Amino acids, nucleosides and other polar metabolites in human HTR-8/SVneo trophoblast cells exposed to DCVC

An immortalized human first-trimester extravillous trophoblast line, HTR-8/SVneo, was exposed to plain medium or 20 µM S-(1,2-dichlorovinyl)-L-cysteine (DCVC) for 6 or 12 hours. DCVC arises from trichloroethylene through the glutathione conjugation pathway and is a recognized cytotoxic metabolite. Amino acids, nucleosides, sugar phosphates, fatty acids and related polar metabolites were measured semi-quantitatively by HILIC mass spectrometry as relative peak intensities.

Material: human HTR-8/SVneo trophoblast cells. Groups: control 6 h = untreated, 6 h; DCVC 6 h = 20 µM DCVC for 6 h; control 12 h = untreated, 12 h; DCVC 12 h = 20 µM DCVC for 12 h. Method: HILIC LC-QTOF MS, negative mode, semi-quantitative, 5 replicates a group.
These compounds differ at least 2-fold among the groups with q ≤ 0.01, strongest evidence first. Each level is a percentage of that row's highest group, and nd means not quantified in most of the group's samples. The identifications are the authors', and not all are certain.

metabolite,control 6 h,DCVC 6 h,control 12 h,DCVC 12 h
Inosine,7,100,9,26
Tryptophan,30,100,24,94
Oleic acid,21,94,25,100
IMP,55,100,33,60
UDP-N-acetylglucosamine,35,54,40,100
Dihydroxyacetone phosphate,39,100,45,78
Hexose,95,100,33,35
N-Acetylglucosamine 1-phosphate,34,100,35,69
Creatine,48,87,58,100

Inosine shows the sharpest response, about fourteen-fold above its control at 6 hours and smaller but still raised at 12 hours, alongside higher IMP, which points to purine nucleotide breakdown. Tryptophan and oleic acid are roughly four times higher after DCVC at both time points. Hexose fell between the 6- and 12-hour controls regardless of treatment, probably reflecting time in culture, so only same-duration groups should be compared.